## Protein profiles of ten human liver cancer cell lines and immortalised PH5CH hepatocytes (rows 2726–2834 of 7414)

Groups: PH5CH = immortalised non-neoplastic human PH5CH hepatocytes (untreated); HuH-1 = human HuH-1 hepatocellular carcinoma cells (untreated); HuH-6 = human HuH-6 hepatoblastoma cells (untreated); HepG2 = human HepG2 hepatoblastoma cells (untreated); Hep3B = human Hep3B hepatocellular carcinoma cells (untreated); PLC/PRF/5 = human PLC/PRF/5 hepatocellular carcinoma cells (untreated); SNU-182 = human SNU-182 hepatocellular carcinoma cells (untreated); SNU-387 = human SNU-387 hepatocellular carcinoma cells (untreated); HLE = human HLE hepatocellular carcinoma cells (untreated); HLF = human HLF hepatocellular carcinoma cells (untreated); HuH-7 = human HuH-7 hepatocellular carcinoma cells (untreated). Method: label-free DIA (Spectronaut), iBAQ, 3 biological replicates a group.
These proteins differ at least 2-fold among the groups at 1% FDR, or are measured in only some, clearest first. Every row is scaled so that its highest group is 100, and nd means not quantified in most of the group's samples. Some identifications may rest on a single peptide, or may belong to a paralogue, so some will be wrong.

Gene,Accession,PH5CH,HuH-1,HuH-6,HepG2,Hep3B,PLC/PRF/5,SNU-182,SNU-387,HLE,HLF,HuH-7
FAM120C,Q9NX05,70,3,nd,23,6,16,36,100,79,70,nd
FOXP4,Q8IVH2,54,28,37,93,83,20,54,16,17,19,100
TMEM50A,O95807,37,29,48,31,21,44,35,100,74,59,53
SOAT1,P35610,31,25,24,23,59,100,13,16,40,59,44
STX18,Q9P2W9,17,48,39,84,33,28,61,25,54,44,100
B3GNT2,Q9NY97,12,23,100,49,43,61,24,nd,6,12,46
ZNRD2,O60232,51,23,14,12,44,16,6,64,100,31,27
PDE8A,O60658,nd,4,2,13,52,98,nd,16,17,nd,100
PFN2,P35080,45,54,43,43,21,60,69,71,79,100,30
ZNF511,Q8NB15,40,55,42,42,59,100,11,39,81,87,39
MIA3,Q5JRA6,46,67,37,41,48,47,47,54,22,24,100
HDDC3,Q8N4P3,29,82,82,95,58,100,15,28,40,53,60
INSR,P06213,19,48,75,100,71,60,36,60,16,15,74
DDX47,Q9H0S4,59,42,100,70,44,80,53,31,95,88,46
TLE1,Q04724,69,48,70,50,85,20,68,50,39,45,100
KNTC1,P50748,65,11,62,46,70,77,53,67,80,100,47
EIF6,P56537,54,67,42,57,53,48,32,68,96,100,44
ACAP2,Q15057,68,79,24,29,43,26,58,100,38,35,70
PPP1CA,P62136,64,37,35,34,84,36,34,100,52,51,75
UVRAG,Q9P2Y5,17,8,15,15,16,20,100,35,22,23,28
LGMN,Q99538,43,16,50,73,27,100,88,35,14,21,74
BAG3,O95817,96,59,53,21,39,22,51,99,96,100,61
ROCK2,O75116,40,39,31,100,34,47,54,60,51,51,28
SMIM1,B2RUZ4,6,nd,35,100,23,20,51,nd,nd,nd,6
TM7SF3,Q9NS93,nd,nd,100,12,35,21,nd,nd,37,31,23
ETFRF1,Q6IPR1,nd,55,11,72,24,100,20,nd,10,26,23
TMEM62,Q0P6H9,nd,10,12,2,10,100,nd,nd,nd,nd,nd
ALKBH1,Q13686,60,64,47,100,48,50,39,13,80,70,54
TXNDC11,Q6PKC3,5,6,100,37,18,31,21,18,5,10,16
PLXNB1,O43157,6,11,32,71,73,100,35,nd,nd,nd,90
RTN4,Q9NQC3,41,25,41,29,56,35,48,100,87,77,42
LDAH,Q9H6V9,16,12,20,100,54,91,40,16,17,40,44
PHF3,Q92576,27,66,56,69,73,100,16,33,42,40,67
DPH5,Q9H2P9,28,56,68,47,24,59,45,34,97,100,32
ATP1B3,P54709,69,42,100,52,20,50,55,63,63,60,71
ANKRD40,Q6AI12,78,2,91,94,2,5,3,6,87,100,4
NGLY1,Q96IV0,9,76,77,58,63,60,50,100,100,96,89
SCRIB,Q14160,100,48,56,41,54,23,49,24,40,38,52
NOPCHAP1,Q8N5I9,71,33,92,71,42,21,19,6,100,63,56
EXO1,Q9UQ84,100,95,12,27,29,11,16,4,43,40,30
ORM2,P19652,nd,26,17,100,6,nd,nd,nd,nd,nd,14
KIFBP,Q96EK5,49,76,50,31,25,51,63,51,100,77,24
TOR1AIP2,Q8NFQ8,89,67,100,27,69,59,79,81,22,32,67
SDF2L1,Q9HCN8,21,31,37,38,31,93,100,23,26,34,40
BTN2A1,Q7KYR7,68,22,23,100,28,87,95,53,62,66,75
TRMT1L,Q7Z2T5,34,29,41,55,36,100,61,17,45,66,22
PGAP4,Q9BRR3,2,11,nd,nd,100,45,nd,nd,25,nd,3
PRSS8,Q16651,2,nd,100,3,1,nd,46,nd,3,5,4
OVCA2,Q8WZ82,51,100,53,32,71,58,16,43,64,74,17
WDTC1,Q8N5D0,32,60,84,100,70,60,62,36,65,52,3
RPL22L1,Q6P5R6,100,5,nd,34,29,10,32,nd,7,11,22
RNF216,Q9NWF9,100,17,29,31,61,14,nd,58,84,83,11
TM9SF1,O15321,17,62,19,100,28,29,21,37,13,27,40
GCDH,Q92947,44,43,60,100,94,42,70,69,28,30,76
RRAS2,P62070,94,83,61,42,64,20,54,65,100,71,49
EPHB4,P54760,31,68,25,58,52,28,44,35,10,6,100
NOP2,P46087,61,98,81,72,55,91,27,31,100,82,57
RUFY3,Q7L099,14,22,38,31,100,27,32,9,30,31,52
FAM171A1,Q5VUB5,30,nd,12,58,13,nd,27,100,nd,nd,12
CEP250,Q9BV73,52,18,19,27,11,15,20,25,99,100,30
HSD17B7,P56937,33,20,39,41,37,100,37,22,11,20,38
TRIM28,Q13263,75,93,90,57,100,46,42,38,88,97,97
FGFR3,P22607,5,14,35,100,75,52,10,nd,41,26,86
TCEAL1,Q15170,100,29,4,60,41,60,59,30,99,78,11
PTRH1,Q86Y79,13,100,46,77,18,43,16,15,30,34,16
MCM7,P33993,91,78,81,34,100,46,44,31,97,86,100
SEC31A,O94979,37,52,68,100,45,75,70,91,33,36,85
PLCG1,P19174,63,35,44,78,51,25,100,39,53,65,54
STK35,Q8TDR2,23,10,100,37,9,9,15,10,30,25,45
USP48,Q86UV5,75,25,100,50,36,27,66,76,86,99,43
PUM2,Q8TB72,100,89,16,70,58,46,56,36,80,100,55
CRTC3,Q6UUV7,76,55,27,15,40,31,15,100,49,34,56
NOMO1,Q15155,51,nd,90,100,55,nd,44,nd,5,14,31
UQCC2,Q9BRT2,69,85,21,100,43,83,67,72,69,67,75
MYG1,Q9HB07,57,100,43,47,52,67,33,49,93,96,56
MORC4,Q8TE76,nd,nd,100,2,4,nd,4,nd,nd,nd,nd
RTL8A,Q9BWD3,38,9,8,nd,37,21,36,32,100,46,35
ZCCHC4,Q9H5U6,58,nd,22,32,54,10,15,nd,99,100,97
ICMT,O60725,36,24,80,39,42,59,36,100,83,82,58
CXXC5,Q7LFL8,nd,nd,19,28,61,nd,65,38,95,100,43
EMG1,Q92979,39,33,81,57,69,69,44,23,100,74,42
AGPAT1,Q99943,34,21,28,63,100,87,72,66,36,40,50
RMDN2,Q96LZ7,8,15,15,32,2,33,100,7,nd,nd,18
REXO4,Q9GZR2,70,100,63,43,61,65,59,16,54,52,71
WDR91,A4D1P6,52,77,52,67,45,89,54,64,28,23,100
PPP2R5C,Q13362,39,27,36,40,54,58,64,100,67,66,36
PDCD6,O75340,39,70,48,53,44,71,100,46,30,42,21
HEATR3,Q7Z4Q2,27,84,28,31,71,93,43,31,100,78,62
FKBP2,P26885,23,21,25,23,41,100,25,35,47,36,30
TGS1,Q96RS0,76,71,53,17,24,36,77,11,100,68,43
TRMT61B,Q9BVS5,53,50,100,85,11,47,92,14,57,54,13
CUEDC2,Q9H467,100,27,60,5,34,42,22,47,60,49,21
TEAD4,Q15561,49,20,100,59,27,24,10,nd,40,57,15
ARF5,P84085,39,38,45,27,44,40,48,100,27,24,42
HHIP,Q96QV1,100,nd,nd,nd,3,nd,13,nd,nd,nd,nd
CD63,P08962,77,61,74,14,34,69,46,100,57,71,92
YWHAG,P61981,61,44,25,36,60,47,98,100,27,30,35
PRUNE2,Q8WUY3,5,nd,6,7,10,11,nd,100,nd,nd,10
POLE3,Q9NRF9,100,34,15,22,38,9,43,65,51,29,29
DLG1,Q12959,59,60,100,72,55,40,67,89,33,36,66
METTL17,Q9H7H0,30,48,29,100,9,42,36,22,30,37,39
PTGES2,Q9H7Z7,36,100,98,67,36,37,29,25,36,33,67
DTL,Q9NZJ0,100,28,21,32,17,16,21,31,46,47,56
RIOK3,O14730,25,31,51,21,27,37,85,100,47,60,17
NDUFS1,P28331,39,46,36,100,30,47,40,68,31,38,40
SLC16A1,P53985,53,46,46,100,21,23,46,46,31,31,54
TFCP2,Q12800,34,34,100,65,20,50,19,38,85,72,96
ABITRAM,Q9NX38,9,47,63,100,65,22,nd,3,12,5,59
TCP11L1,Q9NUJ3,28,29,20,27,10,31,100,43,44,60,9